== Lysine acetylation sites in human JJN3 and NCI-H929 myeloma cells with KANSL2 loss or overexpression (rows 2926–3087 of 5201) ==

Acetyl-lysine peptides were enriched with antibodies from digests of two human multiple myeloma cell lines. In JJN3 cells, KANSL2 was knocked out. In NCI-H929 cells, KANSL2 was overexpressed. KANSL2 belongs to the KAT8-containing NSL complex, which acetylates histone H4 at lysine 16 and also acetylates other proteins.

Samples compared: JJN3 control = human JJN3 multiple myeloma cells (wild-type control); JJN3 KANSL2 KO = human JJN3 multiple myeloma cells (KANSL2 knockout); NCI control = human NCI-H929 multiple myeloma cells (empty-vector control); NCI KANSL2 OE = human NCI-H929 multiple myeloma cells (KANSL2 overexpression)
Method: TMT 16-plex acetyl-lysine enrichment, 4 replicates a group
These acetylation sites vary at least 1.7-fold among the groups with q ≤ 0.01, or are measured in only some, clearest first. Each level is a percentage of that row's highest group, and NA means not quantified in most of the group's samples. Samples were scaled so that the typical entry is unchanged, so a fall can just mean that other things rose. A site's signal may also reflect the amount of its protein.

Trimethyllysine dioxygenase, mitochondrial (TMLHE K294) [Q9NVH6]: JJN3 control = 45, JJN3 KANSL2 KO = 46, NCI control = 100, NCI KANSL2 OE = 87; Chromobox protein homolog 3 (CBX3 K21) [Q13185]: JJN3 control = 87, JJN3 KANSL2 KO = 100, NCI control = 42, NCI KANSL2 OE = 50; Proteasome adapter and scaffold protein ECM29 (ECPAS K1217) [Q5VYK3]: JJN3 control = 55, JJN3 KANSL2 KO = 49, NCI control = 100, NCI KANSL2 OE = 100; GRIP1-associated protein 1 (GRIPAP1 K612) [Q4V328]: JJN3 control = 62, JJN3 KANSL2 KO = 46, NCI control = 98, NCI KANSL2 OE = 100; NADH dehydrogenase [ubiquinone] flavoprotein 2, mitochondrial (NDUFV2 K61) [P19404]: JJN3 control = 100, JJN3 KANSL2 KO = 91, NCI control = 49, NCI KANSL2 OE = 45; E3 UFM1-protein ligase 1 (UFL1 K785) [O94874]: JJN3 control = 45, JJN3 KANSL2 KO = 42, NCI control = 97, NCI KANSL2 OE = 100; Histone-lysine N-methyltransferase 2C (KMT2C K1772) [Q8NEZ4]: JJN3 control = 63, JJN3 KANSL2 KO = 100, NCI control = 49, NCI KANSL2 OE = 50; UPF0488 protein C8orf33 (C8orf33 K89) [Q9H7E9]: JJN3 control = 100, JJN3 KANSL2 KO = 70, NCI control = 47, NCI KANSL2 OE = 52; Probable ATP-dependent RNA helicase DDX49 (DDX49 K446) [Q9Y6V7]: JJN3 control = 43, JJN3 KANSL2 KO = 51, NCI control = 92, NCI KANSL2 OE = 100; Barrier-to-autointegration factor (BANF1 K32) [O75531]: JJN3 control = 53, JJN3 KANSL2 KO = 56, NCI control = 100, NCI KANSL2 OE = 97; G patch domain-containing protein 4 (GPATCH4 K228) [A0A0A0MRK1]: JJN3 control = 50, JJN3 KANSL2 KO = 33, NCI control = 100, NCI KANSL2 OE = 77; ATP-dependent 6-phosphofructokinase, platelet type (PFKP K688) [Q01813]: JJN3 control = 68, JJN3 KANSL2 KO = 48, NCI control = 100, NCI KANSL2 OE = 92; Large ribosomal subunit protein eL6 (RPL6 K100) [Q02878]: JJN3 control = 48, JJN3 KANSL2 KO = 52, NCI control = 100, NCI KANSL2 OE = 98; Endoplasmic reticulum resident protein 29 (ERP29 K54) [P30040]: JJN3 control = 39, JJN3 KANSL2 KO = 36, NCI control = 100, NCI KANSL2 OE = 96; Thyroid hormone receptor-associated protein 3 (THRAP3 K387) [Q9Y2W1]: JJN3 control = 73, JJN3 KANSL2 KO = 100, NCI control = 47, NCI KANSL2 OE = 48; Small ribosomal subunit protein uS4 (RPS9 K47) [P46781]: JJN3 control = 55, JJN3 KANSL2 KO = 43, NCI control = 100, NCI KANSL2 OE = 98; Rho GTPase-activating protein 4 (ARHGAP4 K460) [P98171]: JJN3 control = 49, JJN3 KANSL2 KO = 48, NCI control = 100, NCI KANSL2 OE = 93.
Proteasome activator complex subunit 3 (PSME3 K14) [P61289]: JJN3 control = 82, JJN3 KANSL2 KO = 100, NCI control = 50, NCI KANSL2 OE = 55; Zinc finger X-chromosomal protein (ZFX K486) [P17010]: JJN3 control = 47, JJN3 KANSL2 KO = 43, NCI control = 100, NCI KANSL2 OE = 89; DBIRD complex subunit ZNF326 (ZNF326 K459) [Q5BKZ1]: JJN3 control = 100, JJN3 KANSL2 KO = 99, NCI control = 54, NCI KANSL2 OE = 48; ATP synthase F(1) complex subunit epsilon, mitochondrial (ATP5F1E K21) [P56381]: JJN3 control = 45, JJN3 KANSL2 KO = 53, NCI control = 96, NCI KANSL2 OE = 100; Zinc finger protein Aiolos (IKZF3 K273) [Q9UKT9]: JJN3 control = 100, JJN3 KANSL2 KO = 81, NCI control = 51, NCI KANSL2 OE = 49; Histone-lysine N-methyltransferase NSD2 (NSD2 K582) [O96028]: JJN3 control = 40, JJN3 KANSL2 KO = 42, NCI control = 92, NCI KANSL2 OE = 100; Ribosomal L1 domain-containing protein 1 (RSL1D1 K374) [O76021]: JJN3 control = 100, JJN3 KANSL2 KO = 83, NCI control = 47, NCI KANSL2 OE = 52; RNA-binding protein 33 (RBM33 K934) [Q96EV2]: JJN3 control = 89, JJN3 KANSL2 KO = 100, NCI control = 60, NCI KANSL2 OE = 54; Anaphase-promoting complex subunit 10 (ANAPC10 K169) [Q9UM13]: JJN3 control = 96, JJN3 KANSL2 KO = 100, NCI control = 52, NCI KANSL2 OE = 50; Protein disulfide-isomerase (P4HB K350) [P07237]: JJN3 control = 44, JJN3 KANSL2 KO = 42, NCI control = 100, NCI KANSL2 OE = 92; Mediator of RNA polymerase II transcription subunit 13-like (MED13L K739) [Q71F56]: JJN3 control = 48, JJN3 KANSL2 KO = 66, NCI control = 88, NCI KANSL2 OE = 100; Medium-chain acyl-CoA ligase ACSF2, mitochondrial (ACSF2 K66) [Q96CM8]: JJN3 control = 59, JJN3 KANSL2 KO = 46, NCI control = 100, NCI KANSL2 OE = 99; Fos-related antigen 2 (FOSL2 K222) [P15408]: JJN3 control = 52, JJN3 KANSL2 KO = 40, NCI control = 100, NCI KANSL2 OE = 86; Glutathione reductase, mitochondrial (GSR K346) [P00390]: JJN3 control = 48, JJN3 KANSL2 KO = 53, NCI control = 100, NCI KANSL2 OE = 84; Exportin-5 (XPO5 K43) [Q9HAV4]: JJN3 control = 46, JJN3 KANSL2 KO = 43, NCI control = 100, NCI KANSL2 OE = 95; Protein SON (SON K2110) [P18583]: JJN3 control = 88, JJN3 KANSL2 KO = 100, NCI control = 44, NCI KANSL2 OE = 62; Eukaryotic translation initiation factor 3 subunit C (EIF3C K94) [Q99613]: JJN3 control = 40, JJN3 KANSL2 KO = 52, NCI control = 92, NCI KANSL2 OE = 100.
RNA-binding motif, single-stranded-interacting protein 1 (RBMS1 K97) [P29558]: JJN3 control = 59, JJN3 KANSL2 KO = 41, NCI control = 100, NCI KANSL2 OE = 93; Ubiquitin carboxyl-terminal hydrolase 16 (USP16 K37) [Q9Y5T5]: JJN3 control = 100, JJN3 KANSL2 KO = 97, NCI control = 50, NCI KANSL2 OE = 57; T-complex protein 1 subunit gamma (CCT3 K353) [P49368]: JJN3 control = 100, JJN3 KANSL2 KO = 86, NCI control = 56, NCI KANSL2 OE = 47; Endoplasmic reticulum chaperone BiP (HSPA5 K579) [P11021]: JJN3 control = 46, JJN3 KANSL2 KO = 47, NCI control = 100, NCI KANSL2 OE = 100; Dolichyl-diphosphooligosaccharide--protein glycosyltransferase subunit STT3A (STT3A K3) [P46977]: JJN3 control = 64, JJN3 KANSL2 KO = 43, NCI control = 100, NCI KANSL2 OE = 92; N-alpha-acetyltransferase 15, NatA auxiliary subunit (NAA15 K312) [Q9BXJ9]: JJN3 control = 51, JJN3 KANSL2 KO = 53, NCI control = 93, NCI KANSL2 OE = 100; Proteasome activator complex subunit 3 (PSME3 K192) [P61289]: JJN3 control = 73, JJN3 KANSL2 KO = 100, NCI control = 47, NCI KANSL2 OE = 51; rRNA-processing protein UTP23 homolog (UTP23 K224) [Q9BRU9]: JJN3 control = 100, JJN3 KANSL2 KO = 89, NCI control = 45, NCI KANSL2 OE = 45; Bifunctional glutamate/proline--tRNA ligase (EPRS1 K173) [P07814]: JJN3 control = 52, JJN3 KANSL2 KO = 44, NCI control = 91, NCI KANSL2 OE = 100; Small ribosomal subunit protein eS1 (RPS3A K249) [P61247]: JJN3 control = 83, JJN3 KANSL2 KO = 100, NCI control = 53, NCI KANSL2 OE = 50; Transaldolase (TALDO1 K314) [P37837]: JJN3 control = 51, JJN3 KANSL2 KO = 58, NCI control = 100, NCI KANSL2 OE = 99; BRD4-interacting chromatin-remodeling complex-associated protein (BICRA K1057) [Q9NZM4]: JJN3 control = 89, JJN3 KANSL2 KO = 100, NCI control = 39, NCI KANSL2 OE = 40; Large ribosomal subunit protein eL24 (RPL24 K69) [P83731]: JJN3 control = 53, JJN3 KANSL2 KO = 44, NCI control = 88, NCI KANSL2 OE = 100; BolA-like protein 2 (BOLA2 K43) [Q9H3K6]: JJN3 control = 98, JJN3 KANSL2 KO = 100, NCI control = 42, NCI KANSL2 OE = 65; DNA damage-binding protein 1 (DDB1 K864) [Q16531]: JJN3 control = 54, JJN3 KANSL2 KO = 52, NCI control = 96, NCI KANSL2 OE = 100; Four and a half LIM domains protein 1 (FHL1 K30) [Q13642]: JJN3 control = 39, JJN3 KANSL2 KO = 58, NCI control = 100, NCI KANSL2 OE = 78; Zyxin (ZYX K24) [Q15942]: JJN3 control = 100, JJN3 KANSL2 KO = 50, NCI control = 37, NCI KANSL2 OE = 48.
Peroxisomal acyl-coenzyme A oxidase 1 (ACOX1 K504) [Q15067]: JJN3 control = 73, JJN3 KANSL2 KO = 100, NCI control = 53, NCI KANSL2 OE = 41; THO complex subunit 5 (THOC5 K120) [Q13769]: JJN3 control = 66, JJN3 KANSL2 KO = 46, NCI control = 100, NCI KANSL2 OE = 94; Bifunctional phosphoribosylaminoimidazole carboxylase/phosphoribosylaminoimidazole succinocarboxamide synthetase (PAICS K11) [P22234]: JJN3 control = 81, JJN3 KANSL2 KO = 100, NCI control = 56, NCI KANSL2 OE = 54; Leucine-rich PPR motif-containing protein, mitochondrial (LRPPRC K980) [P42704]: JJN3 control = 49, JJN3 KANSL2 KO = 51, NCI control = 100, NCI KANSL2 OE = 96; 28S ribosomal protein S2, mitochondrial (MRPS2 K75) [Q5T8A0]: JJN3 control = 97, JJN3 KANSL2 KO = 100, NCI control = 63, NCI KANSL2 OE = 56; Succinate dehydrogenase [ubiquinone] flavoprotein subunit, mitochondrial (SDHA K335) [P31040]: JJN3 control = 46, JJN3 KANSL2 KO = 42, NCI control = 87, NCI KANSL2 OE = 100; Pyridoxal phosphate homeostasis protein (PLPBP K266) [O94903]: JJN3 control = 89, JJN3 KANSL2 KO = 100, NCI control = 51, NCI KANSL2 OE = 52; Transcriptional adapter 3 (TADA3 K109) [O75528]: JJN3 control = 72, JJN3 KANSL2 KO = 100, NCI control = 49, NCI KANSL2 OE = 45; Probable cysteine--tRNA ligase, mitochondrial (CARS2 K198) [Q9HA77]: JJN3 control = 100, JJN3 KANSL2 KO = 100, NCI control = 58, NCI KANSL2 OE = 53; Kanadaptin (SLC4A1AP K558) [Q9BWU0]: JJN3 control = 100, JJN3 KANSL2 KO = 79, NCI control = 54, NCI KANSL2 OE = 48; 3-oxoacyl-[acyl-carrier-protein] reductase (CBR4 K190) [Q8N4T8]: JJN3 control = 100, JJN3 KANSL2 KO = 52, NCI control = 45, NCI KANSL2 OE = 49; Small EDRK-rich factor 2 (SERF2 K47) [P84101]: JJN3 control = 72, JJN3 KANSL2 KO = 100, NCI control = 45, NCI KANSL2 OE = 52; Heterogeneous nuclear ribonucleoprotein A1 (HNRNPA1/HNRNPA3 K78) [P09651]: JJN3 control = 52, JJN3 KANSL2 KO = 44, NCI control = 92, NCI KANSL2 OE = 100; Zinc finger ZZ-type and EF-hand domain-containing protein 1 (ZZEF1 K2027) [O43149]: JJN3 control = 100, JJN3 KANSL2 KO = 95, NCI control = 43, NCI KANSL2 OE = 45; Histone-lysine N-methyltransferase SETD2 (SETD2 K561) [Q9BYW2]: JJN3 control = 98, JJN3 KANSL2 KO = 100, NCI control = 49, NCI KANSL2 OE = 55; Diamine acetyltransferase 2 (SAT2 K35) [Q96F10]: JJN3 control = 58, JJN3 KANSL2 KO = 50, NCI control = 86, NCI KANSL2 OE = 100; DENN domain-containing protein 2C (DENND2C K546) [Q68D51]: JJN3 control = 100, JJN3 KANSL2 KO = 83, NCI control = 53, NCI KANSL2 OE = 46.
Ubiquitin-fold modifier-conjugating enzyme 1 (UFC1 K17) [Q9Y3C8]: JJN3 control = 48, JJN3 KANSL2 KO = 52, NCI control = 94, NCI KANSL2 OE = 100; SWI/SNF complex subunit SMARCC1 (SMARCC1 K750) [Q92922]: JJN3 control = 58, JJN3 KANSL2 KO = 100, NCI control = 38, NCI KANSL2 OE = 47; Melanoma-associated antigen D2 (MAGED2 K107) [Q9UNF1]: JJN3 control = 85, JJN3 KANSL2 KO = 47, NCI control = 96, NCI KANSL2 OE = 100; Guanine nucleotide-binding protein-like 3 (GNL3 K253) [Q9BVP2]: JJN3 control = 53, JJN3 KANSL2 KO = 51, NCI control = 94, NCI KANSL2 OE = 100; Serrate RNA effector molecule homolog (SRRT K739) [Q9BXP5]: JJN3 control = 54, JJN3 KANSL2 KO = 48, NCI control = 87, NCI KANSL2 OE = 100; Alpha-endosulfine (ENSA K114) [O43768]: JJN3 control = 88, JJN3 KANSL2 KO = 100, NCI control = 54, NCI KANSL2 OE = 52; Glutaryl-CoA dehydrogenase, mitochondrial (GCDH K361) [Q92947]: JJN3 control = 47, JJN3 KANSL2 KO = 67, NCI control = 100, NCI KANSL2 OE = 95; General transcription factor 3C polypeptide 4 (GTF3C4 K119) [Q9UKN8]: JJN3 control = 51, JJN3 KANSL2 KO = 48, NCI control = 90, NCI KANSL2 OE = 100; Putative elongation factor 1-alpha-like 3 (EEF1A1P5/EEF1A2 K55) [Q5VTE0]: JJN3 control = 100, JJN3 KANSL2 KO = 97, NCI control = 47, NCI KANSL2 OE = 49; 28S ribosomal protein S7, mitochondrial (MRPS7 K228) [Q9Y2R9]: JJN3 control = 86, JJN3 KANSL2 KO = 100, NCI control = 54, NCI KANSL2 OE = 40; Proteasome subunit alpha type-3 (PSMA3 K238) [P25788]: JJN3 control = 51, JJN3 KANSL2 KO = 55, NCI control = 91, NCI KANSL2 OE = 100; Protein disulfide-isomerase A4 (PDIA4 K163) [P13667]: JJN3 control = 43, JJN3 KANSL2 KO = 42, NCI control = 100, NCI KANSL2 OE = 81; Mastermind-like protein 1 (MAML1 K67) [Q92585]: JJN3 control = 88, JJN3 KANSL2 KO = 100, NCI control = 47, NCI KANSL2 OE = 55; Histone H1.10 (H1-10 K202) [Q92522]: JJN3 control = 48, JJN3 KANSL2 KO = 46, NCI control = 100, NCI KANSL2 OE = 93; Jupiter microtubule associated homolog 1 (JPT1 K8) [Q9UK76]: JJN3 control = 94, JJN3 KANSL2 KO = 100, NCI control = 39, NCI KANSL2 OE = 65; High mobility group nucleosome-binding domain-containing protein 5 (HMGN5 K86) [P82970]: JJN3 control = 99, JJN3 KANSL2 KO = 100, NCI control = 69, NCI KANSL2 OE = 49; Cytochrome c oxidase subunit 6B1 (COX6B1 K13) [P14854]: JJN3 control = 54, JJN3 KANSL2 KO = 41, NCI control = 92, NCI KANSL2 OE = 100.
Copine-3 (CPNE3 K136) [O75131]: JJN3 control = 100, JJN3 KANSL2 KO = 89, NCI control = 24, NCI KANSL2 OE = 24; DNA repair protein XRCC1 (XRCC1 K169) [P18887]: JJN3 control = 100, JJN3 KANSL2 KO = 52, NCI control = 52, NCI KANSL2 OE = 57; NSFL1 cofactor p47 (NSFL1C K172) [Q9UNZ2]: JJN3 control = 92, JJN3 KANSL2 KO = 100, NCI control = 46, NCI KANSL2 OE = 48; Complex I assembly factor ACAD9, mitochondrial (ACAD9 K47) [Q9H845]: JJN3 control = 60, JJN3 KANSL2 KO = 52, NCI control = 100, NCI KANSL2 OE = 96; Isoleucine--tRNA ligase, mitochondrial (IARS2 K194) [Q9NSE4]: JJN3 control = 52, JJN3 KANSL2 KO = 51, NCI control = 100, NCI KANSL2 OE = 93; Poly(A) RNA polymerase, mitochondrial (MTPAP K548) [Q9NVV4]: JJN3 control = 55, JJN3 KANSL2 KO = 49, NCI control = 100, NCI KANSL2 OE = 99; Ubinuclein-2 (UBN2 K1068) [Q6ZU65]: JJN3 control = 53, JJN3 KANSL2 KO = 49, NCI control = 99, NCI KANSL2 OE = 100; Interferon-induced, double-stranded RNA-activated protein kinase (EIF2AK2 K299) [P19525]: JJN3 control = 100, JJN3 KANSL2 KO = 92, NCI control = 42, NCI KANSL2 OE = 50; rRNA-processing protein UTP23 homolog (UTP23 K85) [Q9BRU9]: JJN3 control = 100, JJN3 KANSL2 KO = 92, NCI control = 53, NCI KANSL2 OE = 51; Mitochondrial genome maintenance exonuclease 1 (MGME1 K111) [Q9BQP7]: JJN3 control = 99, JJN3 KANSL2 KO = 100, NCI control = 46, NCI KANSL2 OE = 51; RuvB-like 2 (RUVBL2 K279) [Q9Y230]: JJN3 control = 62, JJN3 KANSL2 KO = 51, NCI control = 91, NCI KANSL2 OE = 100; Cholesin (C7orf50 K14) [C9JQV0]: JJN3 control = 100, JJN3 KANSL2 KO = 70, NCI control = 46, NCI KANSL2 OE = 47; RNA-splicing ligase RtcB homolog (RTCB K285) [Q9Y3I0]: JJN3 control = 56, JJN3 KANSL2 KO = 49, NCI control = 100, NCI KANSL2 OE = 91; NSFL1 cofactor p47 (NSFL1C K245) [Q9UNZ2]: JJN3 control = 100, JJN3 KANSL2 KO = 100, NCI control = 44, NCI KANSL2 OE = 48; Mediator of DNA damage checkpoint protein 1 (MDC1 K1722) [Q14676]: JJN3 control = 100, JJN3 KANSL2 KO = 76, NCI control = 58, NCI KANSL2 OE = 46; Ankyrin-2 (ANK2 K412) [Q01484]: JJN3 control = 41, JJN3 KANSL2 KO = 42, NCI control = 100, NCI KANSL2 OE = 92; T-complex protein 1 subunit delta (CCT4 K59) [P50991]: JJN3 control = 39, JJN3 KANSL2 KO = 46, NCI control = 83, NCI KANSL2 OE = 100.
Malate dehydrogenase, cytoplasmic (MDH1 K239) [P40925]: JJN3 control = 51, JJN3 KANSL2 KO = 63, NCI control = 100, NCI KANSL2 OE = 91; Putative elongation factor 1-alpha-like 3 (EEF1A1P5/EEF1A2 K255) [Q5VTE0]: JJN3 control = 95, JJN3 KANSL2 KO = 100, NCI control = 55, NCI KANSL2 OE = 45; Ankyrin repeat domain-containing protein 12 (ANKRD12 K1196) [Q6UB98]: JJN3 control = 76, JJN3 KANSL2 KO = 100, NCI control = 41, NCI KANSL2 OE = 46; U3 small nucleolar RNA-associated protein 25 homolog (UTP25 K18) [Q68CQ4]: JJN3 control = 94, JJN3 KANSL2 KO = 100, NCI control = 52, NCI KANSL2 OE = 47; Ribosome biogenesis regulatory protein homolog (RRS1 K253) [Q15050]: JJN3 control = 43, JJN3 KANSL2 KO = 53, NCI control = 100, NCI KANSL2 OE = 94; Heat shock protein HSP 90-alpha (HSP90AA1 K576) [P07900]: JJN3 control = 46, JJN3 KANSL2 KO = 45, NCI control = 100, NCI KANSL2 OE = 95; Probable histidine--tRNA ligase, mitochondrial (HARS2 K444) [P49590]: JJN3 control = 86, JJN3 KANSL2 KO = 100, NCI control = 50, NCI KANSL2 OE = 57; UMP-CMP kinase (CMPK1 K88) [P30085]: JJN3 control = 52, JJN3 KANSL2 KO = 46, NCI control = 100, NCI KANSL2 OE = 82; Protein QIL1 (QIL1 K136) [A0A140TA86]: JJN3 control = 57, JJN3 KANSL2 KO = 50, NCI control = 100, NCI KANSL2 OE = 96; Cyclic AMP-dependent transcription factor ATF-4 (ATF4 K259) [P18848]: JJN3 control = 53, JJN3 KANSL2 KO = 37, NCI control = 100, NCI KANSL2 OE = 94; SWI/SNF-related matrix-associated actin-dependent regulator of chromatin subfamily A member 2 (SMARCA2 K604) [P51531]: JJN3 control = 77, JJN3 KANSL2 KO = 100, NCI control = 50, NCI KANSL2 OE = 54; WW domain-binding protein 11 (WBP11 K316) [Q9Y2W2]: JJN3 control = 90, JJN3 KANSL2 KO = 100, NCI control = 50, NCI KANSL2 OE = 57; NADH dehydrogenase [ubiquinone] flavoprotein 2, mitochondrial (NDUFV2 K154) [P19404]: JJN3 control = 91, JJN3 KANSL2 KO = 100, NCI control = 57, NCI KANSL2 OE = 52; Tyrosine-protein kinase BAZ1B (BAZ1B K817) [Q9UIG0]: JJN3 control = 54, JJN3 KANSL2 KO = 56, NCI control = 91, NCI KANSL2 OE = 100; Stalled ribosome sensor GCN1 (GCN1 K2280) [Q92616]: JJN3 control = 62, JJN3 KANSL2 KO = 41, NCI control = 100, NCI KANSL2 OE = 93; Glutathione S-transferase 3, mitochondrial (MGST3 K149) [O14880]: JJN3 control = 58, JJN3 KANSL2 KO = 35, NCI control = 77, NCI KANSL2 OE = 100; Coatomer subunit alpha (COPA K411) [P53621]: JJN3 control = 43, JJN3 KANSL2 KO = 49, NCI control = 100, NCI KANSL2 OE = 95.
Mediator of RNA polymerase II transcription subunit 1 (MED1 K1529) [Q15648]: JJN3 control = 98, JJN3 KANSL2 KO = 100, NCI control = 47, NCI KANSL2 OE = 55; Acyl-CoA-binding protein (DBI K63) [P07108]: JJN3 control = 38, JJN3 KANSL2 KO = 38, NCI control = 100, NCI KANSL2 OE = 87; Extended synaptotagmin-1 (ESYT1 K98) [Q9BSJ8]: JJN3 control = 85, JJN3 KANSL2 KO = 100, NCI control = 48, NCI KANSL2 OE = 57; Heterogeneous nuclear ribonucleoproteins C1/C2 (HNRNPC K29) [P07910]: JJN3 control = 56, JJN3 KANSL2 KO = 50, NCI control = 96, NCI KANSL2 OE = 100; Probable ATP-dependent RNA helicase DDX17 (DDX17 K452) [Q92841]: JJN3 control = 45, JJN3 KANSL2 KO = 46, NCI control = 86, NCI KANSL2 OE = 100; Protein phosphatase 1G (PPM1G K539) [O15355]: JJN3 control = 96, JJN3 KANSL2 KO = 100, NCI control = 60, NCI KANSL2 OE = 51; Large ribosomal subunit protein eL28 (RPL28 K84) [P46779]: JJN3 control = 41, JJN3 KANSL2 KO = 41, NCI control = 100, NCI KANSL2 OE = 88; Transaldolase (TALDO1 K292) [P37837]: JJN3 control = 52, JJN3 KANSL2 KO = 54, NCI control = 90, NCI KANSL2 OE = 100; Actin, cytoplasmic 1 (ACTB/ACTG2/ACTG1 K326) [P60709]: JJN3 control = 100, JJN3 KANSL2 KO = 97, NCI control = 61, NCI KANSL2 OE = 53; Eukaryotic translation initiation factor 4B (EIF4B K586) [P23588]: JJN3 control = 100, JJN3 KANSL2 KO = 94, NCI control = 51, NCI KANSL2 OE = 53; T-complex protein 1 subunit eta (CCT7 K47) [Q99832]: JJN3 control = 59, JJN3 KANSL2 KO = 31, NCI control = 100, NCI KANSL2 OE = 99; ATP synthase F(1) complex subunit epsilon, mitochondrial (ATP5F1E K37) [P56381]: JJN3 control = 45, JJN3 KANSL2 KO = 52, NCI control = 100, NCI KANSL2 OE = 78; Pyruvate dehydrogenase E1 component subunit alpha, somatic form, mitochondrial (PDHA1 K83) [P08559]: JJN3 control = 94, JJN3 KANSL2 KO = 100, NCI control = 47, NCI KANSL2 OE = 43; Treacle protein (TCOF1 K1387) [Q13428]: JJN3 control = 89, JJN3 KANSL2 KO = 100, NCI control = 53, NCI KANSL2 OE = 40; Hepatoma-derived growth factor (HDGF K180) [P51858]: JJN3 control = 47, JJN3 KANSL2 KO = 51, NCI control = 100, NCI KANSL2 OE = 93; Drebrin-like protein (DBNL K280) [Q9UJU6]: JJN3 control = 100, JJN3 KANSL2 KO = 89, NCI control = 51, NCI KANSL2 OE = 60; Acetyl-coenzyme A synthetase, cytoplasmic (ACSS2 K418) [Q9NR19]: JJN3 control = 75, JJN3 KANSL2 KO = 46, NCI control = 96, NCI KANSL2 OE = 100.
CD48 antigen (CD48 K98) [P09326]: JJN3 control = 45, JJN3 KANSL2 KO = 48, NCI control = 100, NCI KANSL2 OE = 87; Galectin-1 (LGALS1 K128) [P09382]: JJN3 control = 49, JJN3 KANSL2 KO = 48, NCI control = 100, NCI KANSL2 OE = 82; 26S proteasome non-ATPase regulatory subunit 1 (PSMD1 K803) [Q99460]: JJN3 control = 41, JJN3 KANSL2 KO = 41, NCI control = 96, NCI KANSL2 OE = 100; mRNA-capping enzyme (RNGTT K85) [O60942]: JJN3 control = 62, JJN3 KANSL2 KO = 50, NCI control = 85, NCI KANSL2 OE = 100; Peptidyl-prolyl cis-trans isomerase-like 2 (PPIL2 K482) [Q13356]: JJN3 control = 100, JJN3 KANSL2 KO = 71, NCI control = 45, NCI KANSL2 OE = 50; Aminoacyl tRNA synthase complex-interacting multifunctional protein 1 (AIMP1 K54) [Q12904]: JJN3 control = 93, JJN3 KANSL2 KO = 100, NCI control = 51, NCI KANSL2 OE = 54; Peptidyl-prolyl cis-trans isomerase FKBP2 (FKBP2 K36) [P26885]: JJN3 control = 100, JJN3 KANSL2 KO = 42, NCI control = 56, NCI KANSL2 OE = 63; Cytosolic acyl coenzyme A thioester hydrolase (ACOT7 K198) [O00154]: JJN3 control = 62, JJN3 KANSL2 KO = 45, NCI control = 88, NCI KANSL2 OE = 100; Protein AF-17 (MLLT6 K1092) [P55198]: JJN3 control = 100, JJN3 KANSL2 KO = 83, NCI control = 35, NCI KANSL2 OE = 48; CapZ-interacting protein (RCSD1 K236) [Q6JBY9]: JJN3 control = 81, JJN3 KANSL2 KO = 100, NCI control = 34, NCI KANSL2 OE = 32; Coronin-1A (CORO1A K439) [P31146]: JJN3 control = 80, JJN3 KANSL2 KO = 100, NCI control = 42, NCI KANSL2 OE = 39; Large ribosomal subunit protein eL24 (RPL24 K43) [P83731]: JJN3 control = 51, JJN3 KANSL2 KO = 51, NCI control = 98, NCI KANSL2 OE = 100; RNA-binding protein 25 (RBM25 K491) [P49756]: JJN3 control = 72, JJN3 KANSL2 KO = 100, NCI control = 44, NCI KANSL2 OE = 44; E3 ubiquitin-protein ligase RAD18 (RAD18 K168) [Q9NS91]: JJN3 control = 100, JJN3 KANSL2 KO = 72, NCI control = 46, NCI KANSL2 OE = 56; Farnesyl pyrophosphate synthase (FDPS K123) [P14324]: JJN3 control = 40, JJN3 KANSL2 KO = 49, NCI control = 88, NCI KANSL2 OE = 100; Endophilin-B1 (SH3GLB1 K9) [Q9Y371]: JJN3 control = 92, JJN3 KANSL2 KO = 100, NCI control = 49, NCI KANSL2 OE = 52; Large ribosomal subunit protein eL37 (RPL37 K31) [P61927]: JJN3 control = 47, JJN3 KANSL2 KO = 43, NCI control = 99, NCI KANSL2 OE = 100.
Gamma-interferon-inducible protein 16 (IFI16 K451) [Q16666]: JJN3 control = 57, JJN3 KANSL2 KO = 45, NCI control = 100, NCI KANSL2 OE = 94; DNA-dependent protein kinase catalytic subunit (PRKDC K2715) [P78527]: JJN3 control = 94, JJN3 KANSL2 KO = 100, NCI control = 60, NCI KANSL2 OE = 51; Sorting nexin-5 (SNX5 K229) [Q9Y5X3]: JJN3 control = 49, JJN3 KANSL2 KO = 47, NCI control = 96, NCI KANSL2 OE = 100; PHD finger-like domain-containing protein 5A (PHF5A K25) [Q7RTV0]: JJN3 control = 50, JJN3 KANSL2 KO = 55, NCI control = 100, NCI KANSL2 OE = 93; Myosin-9 (MYH9 K1583) [P35579]: JJN3 control = 98, JJN3 KANSL2 KO = 100, NCI control = 62, NCI KANSL2 OE = 54; Protein RTF2 homolog (RTFDC1 K252) [A0A0A0MQR2]: JJN3 control = 100, JJN3 KANSL2 KO = 95, NCI control = 51, NCI KANSL2 OE = 57; High mobility group protein B3 (HMGB3 K165) [O15347]: JJN3 control = 46, JJN3 KANSL2 KO = 55, NCI control = 91, NCI KANSL2 OE = 100; Lactoylglutathione lyase (GLO1 K151) [Q04760]: JJN3 control = 67, JJN3 KANSL2 KO = 47, NCI control = 99, NCI KANSL2 OE = 100; Alpha-actinin-4 (ACTN4 K622) [O43707]: JJN3 control = 48, JJN3 KANSL2 KO = 50, NCI control = 100, NCI KANSL2 OE = 97.